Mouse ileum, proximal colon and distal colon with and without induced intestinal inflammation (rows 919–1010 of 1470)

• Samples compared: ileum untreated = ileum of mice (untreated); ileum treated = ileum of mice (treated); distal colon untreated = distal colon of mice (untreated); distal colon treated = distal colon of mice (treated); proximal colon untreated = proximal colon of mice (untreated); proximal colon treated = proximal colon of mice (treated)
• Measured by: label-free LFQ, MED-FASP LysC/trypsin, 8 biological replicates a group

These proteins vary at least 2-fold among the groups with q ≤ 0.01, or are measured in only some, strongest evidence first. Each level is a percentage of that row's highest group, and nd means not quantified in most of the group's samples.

Lgals12 (Galectin-12): ileum untreated = 30, ileum treated = nd, distal colon untreated = 100, distal colon treated = 88, proximal colon untreated = 68, proximal colon treated = 65; Apaf1 (Apoptotic protease-activating factor 1): ileum untreated = 75, ileum treated = 100, distal colon untreated = 44, distal colon treated = 48, proximal colon untreated = 40, proximal colon treated = 51; Pam (Peptidyl-glycine alpha-amidating monooxygenase): ileum untreated = 44, ileum treated = 36, distal colon untreated = 94, distal colon treated = 100, proximal colon untreated = 64, proximal colon treated = 73; A1cf (APOBEC1 complementation factor): ileum untreated = 100, ileum treated = 84, distal colon untreated = 36, distal colon treated = 35, proximal colon untreated = 42, proximal colon treated = 38; Mgat3 (Beta-1,4-mannosyl-glycoprotein 4-beta-N-acetylglucosaminyltransferase): ileum untreated = 49, ileum treated = 50, distal colon untreated = 70, distal colon treated = 50, proximal colon untreated = 100, proximal colon treated = 64; Abcc1 (Multidrug resistance-associated protein 1): ileum untreated = 49, ileum treated = 41, distal colon untreated = 100, distal colon treated = 81, proximal colon untreated = 99, proximal colon treated = 76; Frk (Tyrosine-protein kinase FRK): ileum untreated = 84, ileum treated = 100, distal colon untreated = 43, distal colon treated = 46, proximal colon untreated = 70, proximal colon treated = 59; Dtx3l (E3 ubiquitin-protein ligase DTX3L): ileum untreated = 99, ileum treated = 100, distal colon untreated = 42, distal colon treated = 79, proximal colon untreated = 43, proximal colon treated = 69; Septin1 (Septin-1): ileum untreated = 100, ileum treated = 96, distal colon untreated = 36, distal colon treated = 44, proximal colon untreated = 32, proximal colon treated = 36; Msi2 (RNA-binding protein Musashi homolog 2): ileum untreated = 42, ileum treated = 43, distal colon untreated = 100, distal colon treated = 84, proximal colon untreated = 89, proximal colon treated = 74; Sord (Sorbitol dehydrogenase): ileum untreated = 78, ileum treated = 100, distal colon untreated = 58, distal colon treated = 41, proximal colon untreated = 58, proximal colon treated = 44; Klf4 (Krueppel-like factor 4): ileum untreated = 27, ileum treated = nd, distal colon untreated = 100, distal colon treated = 65, proximal colon untreated = 50, proximal colon treated = 40; Crybg2 (Crystallin beta-gamma domain containing 2): ileum untreated = 100, ileum treated = 99, distal colon untreated = 47, distal colon treated = 42, proximal colon untreated = 91, proximal colon treated = 63; Pllp (Plasmolipin): ileum untreated = 41, ileum treated = 38, distal colon untreated = 84, distal colon treated = 100, proximal colon untreated = 72, proximal colon treated = 66; Adk (Adenosine kinase): ileum untreated = 49, ileum treated = 59, distal colon untreated = 65, distal colon treated = 64, proximal colon untreated = 100, proximal colon treated = 76; Chp1 (Calcineurin B homologous protein 1): ileum untreated = 95, ileum treated = 91, distal colon untreated = 51, distal colon treated = 39, proximal colon untreated = 100, proximal colon treated = 73.
Pdlim7 (PDZ and LIM domain protein 7): ileum untreated = 37, ileum treated = 33, distal colon untreated = 82, distal colon treated = 100, proximal colon untreated = 47, proximal colon treated = 63; Nt5c2 (Cytosolic purine 5'-nucleotidase): ileum untreated = 47, ileum treated = 52, distal colon untreated = 69, distal colon treated = 81, proximal colon untreated = 98, proximal colon treated = 100; Stat2 (Signal transducer and activator of transcription 2): ileum untreated = 80, ileum treated = 83, distal colon untreated = 38, distal colon treated = 96, proximal colon untreated = 39, proximal colon treated = 100; Ggt5 (Glutathione hydrolase 5 proenzyme): ileum untreated = 81, ileum treated = 84, distal colon untreated = 37, distal colon treated = 67, proximal colon untreated = 65, proximal colon treated = 100; Arf5 (ADP-ribosylation factor 5): ileum untreated = 54, ileum treated = 49, distal colon untreated = 84, distal colon treated = 77, proximal colon untreated = 100, proximal colon treated = 75; Cp (Ceruloplasmin): ileum untreated = 53, ileum treated = 62, distal colon untreated = 37, distal colon treated = 100, proximal colon untreated = 47, proximal colon treated = 97; Amacr (Alpha-methylacyl-CoA racemase): ileum untreated = 76, ileum treated = 100, distal colon untreated = 46, distal colon treated = 60, proximal colon untreated = 62, proximal colon treated = 67; Lmod1 (Leiomodin-1): ileum untreated = 43, ileum treated = 36, distal colon untreated = 83, distal colon treated = 100, proximal colon untreated = 55, proximal colon treated = 64; Lama1 (Laminin subunit alpha-1): ileum untreated = 31, ileum treated = 34, distal colon untreated = nd, distal colon treated = 41, proximal colon untreated = 36, proximal colon treated = 100; Isoc2a (Isochorismatase domain-containing protein 2A): ileum untreated = 41, ileum treated = 58, distal colon untreated = 58, distal colon treated = 65, proximal colon untreated = 100, proximal colon treated = 71; Gcc2 (GRIP and coiled-coil domain-containing protein 2): ileum untreated = 46, ileum treated = 49, distal colon untreated = 74, distal colon treated = 58, proximal colon untreated = 100, proximal colon treated = 77; Myof (Myoferlin): ileum untreated = 48, ileum treated = 39, distal colon untreated = 61, distal colon treated = 100, proximal colon untreated = 53, proximal colon treated = 70; Il16 (Pro-interleukin-16): ileum untreated = 100, ileum treated = 90, distal colon untreated = 37, distal colon treated = 86, proximal colon untreated = 42, proximal colon treated = 62; Ncf4 (Neutrophil cytosol factor 4): ileum untreated = 63, ileum treated = 57, distal colon untreated = 30, distal colon treated = 100, proximal colon untreated = 37, proximal colon treated = 90; Saa4 (Serum amyloid A-4 protein): ileum untreated = 27, ileum treated = 44, distal colon untreated = nd, distal colon treated = 100, proximal colon untreated = 31, proximal colon treated = 92; Msra (Mitochondrial peptide methionine sulfoxide reductase): ileum untreated = 78, ileum treated = 100, distal colon untreated = 56, distal colon treated = 48, proximal colon untreated = 87, proximal colon treated = 73.
Apip (Methylthioribulose-1-phosphate dehydratase): ileum untreated = 47, ileum treated = 49, distal colon untreated = 85, distal colon treated = 100, proximal colon untreated = 88, proximal colon treated = 86; Slc9a1 (Sodium/hydrogen exchanger 1): ileum untreated = 53, ileum treated = 49, distal colon untreated = 62, distal colon treated = 60, proximal colon untreated = 100, proximal colon treated = 78; H2-T23 (H-2 class I histocompatibility antigen, D-37 alpha chain): ileum untreated = 100, ileum treated = 82, distal colon untreated = 18, distal colon treated = 46, proximal colon untreated = 32, proximal colon treated = 49; Gc (Vitamin D-binding protein): ileum untreated = 38, ileum treated = 40, distal colon untreated = 37, distal colon treated = 88, proximal colon untreated = 46, proximal colon treated = 100; 2900026A02Rik (RIKEN cDNA 2900026A02 gene): ileum untreated = 96, ileum treated = 100, distal colon untreated = 50, distal colon treated = 39, proximal colon untreated = 67, proximal colon treated = 50; Stk38l (Serine/threonine-protein kinase 38-like): ileum untreated = 39, ileum treated = 46, distal colon untreated = 100, distal colon treated = 69, proximal colon untreated = 84, proximal colon treated = 80; Sirpa (Tyrosine-protein phosphatase non-receptor type substrate 1): ileum untreated = 54, ileum treated = 55, distal colon untreated = 40, distal colon treated = 100, proximal colon untreated = nd, proximal colon treated = 94; Ces2a (Pyrethroid hydrolase Ces2a): ileum untreated = 60, ileum treated = 100, distal colon untreated = 44, distal colon treated = 32, proximal colon untreated = 69, proximal colon treated = 56; Dhrs3 (Short-chain dehydrogenase/reductase 3): ileum untreated = 49, ileum treated = 45, distal colon untreated = 53, distal colon treated = 74, proximal colon untreated = 100, proximal colon treated = 91; Mlx (Max-like protein X): ileum untreated = 100, ileum treated = 84, distal colon untreated = 48, distal colon treated = 35, proximal colon untreated = 47, proximal colon treated = 40; Bcar3 (Breast cancer anti-estrogen resistance protein 3 homolog): ileum untreated = 71, ileum treated = 100, distal colon untreated = 59, distal colon treated = 68, proximal colon untreated = 45, proximal colon treated = 67; Tap1 (Antigen peptide transporter 1): ileum untreated = 100, ileum treated = 74, distal colon untreated = 40, distal colon treated = 95, proximal colon untreated = 30, proximal colon treated = 76; Hcls1 (Hematopoietic lineage cell-specific protein): ileum untreated = 100, ileum treated = 81, distal colon untreated = 36, distal colon treated = 99, proximal colon untreated = 39, proximal colon treated = 81; Mgat4c (Alpha-1,3-mannosyl-glycoprotein 4-beta-N-acetylglucosaminyltransferase C): ileum untreated = 54, ileum treated = 42, distal colon untreated = 38, distal colon treated = 54, proximal colon untreated = 94, proximal colon treated = 100; Sycn (Syncollin): ileum untreated = nd, ileum treated = nd, distal colon untreated = 100, distal colon treated = 52, proximal colon untreated = 28, proximal colon treated = 29; Mlycd (Malonyl-CoA decarboxylase, mitochondrial): ileum untreated = 46, ileum treated = 54, distal colon untreated = 86, distal colon treated = 76, proximal colon untreated = 100, proximal colon treated = 73.
Ripk3 (Receptor-interacting serine/threonine-protein kinase 3): ileum untreated = 87, ileum treated = 100, distal colon untreated = 39, distal colon treated = 81, proximal colon untreated = 43, proximal colon treated = 88; F2 (Prothrombin): ileum untreated = 59, ileum treated = 34, distal colon untreated = 31, distal colon treated = 93, proximal colon untreated = 40, proximal colon treated = 100; Fkbp11 (Peptidyl-prolyl cis-trans isomerase FKBP11): ileum untreated = 100, ileum treated = 83, distal colon untreated = 44, distal colon treated = 37, proximal colon untreated = 54, proximal colon treated = 47; Ctsz (Cathepsin Z): ileum untreated = 90, ileum treated = 76, distal colon untreated = 56, distal colon treated = 100, proximal colon untreated = 40, proximal colon treated = 87; Itgal (Integrin alpha-L): ileum untreated = 100, ileum treated = 99, distal colon untreated = 31, distal colon treated = 80, proximal colon untreated = 33, proximal colon treated = 73; Clcn2 (Chloride channel protein 2): ileum untreated = 38, ileum treated = 42, distal colon untreated = 100, distal colon treated = 73, proximal colon untreated = 70, proximal colon treated = 62; Ak1 (Adenylate kinase isoenzyme 1): ileum untreated = 36, ileum treated = 41, distal colon untreated = 71, distal colon treated = 100, proximal colon untreated = 81, proximal colon treated = 87; Tpm2 (Tropomyosin beta chain): ileum untreated = 34, ileum treated = 36, distal colon untreated = 98, distal colon treated = 100, proximal colon untreated = 51, proximal colon treated = 74; Ifi35 (Interferon-induced 35 kDa protein homolog): ileum untreated = 96, ileum treated = 100, distal colon untreated = 49, distal colon treated = 66, proximal colon untreated = 47, proximal colon treated = 70; Ces2c (Acylcarnitine hydrolase): ileum untreated = 57, ileum treated = 75, distal colon untreated = 60, distal colon treated = 40, proximal colon untreated = 100, proximal colon treated = 70; Cyp2s1 (Cytochrome P450 2S1): ileum untreated = 91, ileum treated = 91, distal colon untreated = 79, distal colon treated = 43, proximal colon untreated = 100, proximal colon treated = 57; Col6a5 (Collagen alpha-5(VI) chain): ileum untreated = 88, ileum treated = 100, distal colon untreated = 16, distal colon treated = 37, proximal colon untreated = 21, proximal colon treated = 14; Gyg1 (Glycogenin-1): ileum untreated = 50, ileum treated = 46, distal colon untreated = 76, distal colon treated = 97, proximal colon untreated = 77, proximal colon treated = 100; FRRS1 (Ferric-chelate reductase 1): ileum untreated = 68, ileum treated = 100, distal colon untreated = 77, distal colon treated = 72, proximal colon untreated = 45, proximal colon treated = 46; Lims2 (LIM and senescent cell antigen-like-containing domain protein 2): ileum untreated = 28, ileum treated = 30, distal colon untreated = 65, distal colon treated = 100, proximal colon untreated = 45, proximal colon treated = 44; Sod3 (Extracellular superoxide dismutase [Cu-Zn]): ileum untreated = 47, ileum treated = 39, distal colon untreated = 74, distal colon treated = 77, proximal colon untreated = 50, proximal colon treated = 100.
Ermp1 (Endoplasmic reticulum metallopeptidase 1): ileum untreated = 46, ileum treated = 41, distal colon untreated = 55, distal colon treated = 70, proximal colon untreated = 100, proximal colon treated = 80; Serpinf1 (Pigment epithelium-derived factor): ileum untreated = 48, ileum treated = 39, distal colon untreated = 55, distal colon treated = 84, proximal colon untreated = 51, proximal colon treated = 100; Pnpo (Pyridoxine-5'-phosphate oxidase): ileum untreated = 48, ileum treated = 49, distal colon untreated = 55, distal colon treated = 40, proximal colon untreated = 100, proximal colon treated = 53; Galnt2 (Polypeptide N-acetylgalactosaminyltransferase 2): ileum untreated = 50, ileum treated = 44, distal colon untreated = 48, distal colon treated = 84, proximal colon untreated = 78, proximal colon treated = 100; Mtnd1 (NADH-ubiquinone oxidoreductase chain 1): ileum untreated = 60, ileum treated = 34, distal colon untreated = 77, distal colon treated = 99, proximal colon untreated = 100, proximal colon treated = 77; Lrrc41 (Leucine-rich repeat-containing protein 41): ileum untreated = 79, ileum treated = 100, distal colon untreated = 38, distal colon treated = 32, proximal colon untreated = 34, proximal colon treated = 30; Sephs2 (Selenide, water dikinase 2): ileum untreated = 78, ileum treated = 100, distal colon untreated = 67, distal colon treated = 48, proximal colon untreated = 90, proximal colon treated = 60; Eps8 (Epidermal growth factor receptor kinase substrate 8): ileum untreated = 75, ileum treated = 100, distal colon untreated = 44, distal colon treated = 48, proximal colon untreated = 45, proximal colon treated = 46; Slc4a4 (Electrogenic sodium bicarbonate cotransporter 1): ileum untreated = 100, ileum treated = 79, distal colon untreated = 49, distal colon treated = 62, proximal colon untreated = 63, proximal colon treated = 37; Glrx (Glutaredoxin-1): ileum untreated = 82, ileum treated = 100, distal colon untreated = 50, distal colon treated = 46, proximal colon untreated = 74, proximal colon treated = 54; Ocm (Oncomodulin): ileum untreated = 40, ileum treated = 100, distal colon untreated = nd, distal colon treated = nd, proximal colon untreated = nd, proximal colon treated = nd; H2-K1 (H-2 class I histocompatibility antigen, K-B alpha chain): ileum untreated = 97, ileum treated = 100, distal colon untreated = 39, distal colon treated = 82, proximal colon untreated = 43, proximal colon treated = 69; Pdk2 ([Pyruvate dehydrogenase (acetyl-transferring)] kinase isozyme 2, mitochondrial): ileum untreated = 93, ileum treated = 79, distal colon untreated = 100, distal colon treated = 48, proximal colon untreated = 83, proximal colon treated = 46; Q91V76 (Ester hydrolase C11orf54 homolog): ileum untreated = 57, ileum treated = 60, distal colon untreated = 46, distal colon treated = 39, proximal colon untreated = 100, proximal colon treated = 75; Smpdl3a (Cyclic GMP-AMP phosphodiesterase SMPDL3A): ileum untreated = 45, ileum treated = 51, distal colon untreated = 62, distal colon treated = 100, proximal colon untreated = 39, proximal colon treated = 58; Ifi27l2b (Interferon alpha-inducible protein 27-like protein 2B): ileum untreated = 100, ileum treated = 94, distal colon untreated = 44, distal colon treated = 41, proximal colon untreated = 52, proximal colon treated = 56.
Agpat5 (1-acyl-sn-glycerol-3-phosphate acyltransferase epsilon): ileum untreated = 45, ileum treated = 36, distal colon untreated = 100, distal colon treated = 87, proximal colon untreated = 84, proximal colon treated = 66; Ezr (Ezrin): ileum untreated = 98, ileum treated = 100, distal colon untreated = 77, distal colon treated = 65, proximal colon untreated = 59, proximal colon treated = 50; Dnajb4 (DnaJ homolog subfamily B member 4): ileum untreated = 56, ileum treated = 46, distal colon untreated = 86, distal colon treated = 100, proximal colon untreated = 66, proximal colon treated = 71; H2ac20/Hist2h2aa1 (Histone H2A type 2-C): ileum untreated = 100, ileum treated = 24, distal colon untreated = 73, distal colon treated = 32, proximal colon untreated = 83, proximal colon treated = 21; Yipf2 (Protein YIPF2): ileum untreated = 44, ileum treated = 44, distal colon untreated = 77, distal colon treated = 65, proximal colon untreated = 100, proximal colon treated = 65; Ifi211 (Interferon-activable protein 211): ileum untreated = 66, ileum treated = 69, distal colon untreated = 42, distal colon treated = 100, proximal colon untreated = 42, proximal colon treated = 75; Cwh43 (PGAP2-interacting protein): ileum untreated = nd, ileum treated = nd, distal colon untreated = 25, distal colon treated = 26, proximal colon untreated = 100, proximal colon treated = 66; Rab3a (Ras-related protein Rab-3A): ileum untreated = 50, ileum treated = 52, distal colon untreated = 77, distal colon treated = 89, proximal colon untreated = 100, proximal colon treated = 81; Ptpn1 (Tyrosine-protein phosphatase non-receptor type 1): ileum untreated = 68, ileum treated = 65, distal colon untreated = 47, distal colon treated = 100, proximal colon untreated = 55, proximal colon treated = 99; Ddhd1 (Phospholipase DDHD1): ileum untreated = 69, ileum treated = 100, distal colon untreated = nd, distal colon treated = 40, proximal colon untreated = 35, proximal colon treated = 44; Muc17 (Mucin 17, cell surface associated): ileum untreated = 48, ileum treated = 47, distal colon untreated = 98, distal colon treated = 100, proximal colon untreated = 59, proximal colon treated = 63; Slc12a2 (Solute carrier family 12 member 2): ileum untreated = 53, ileum treated = 49, distal colon untreated = 71, distal colon treated = 44, proximal colon untreated = 100, proximal colon treated = 62.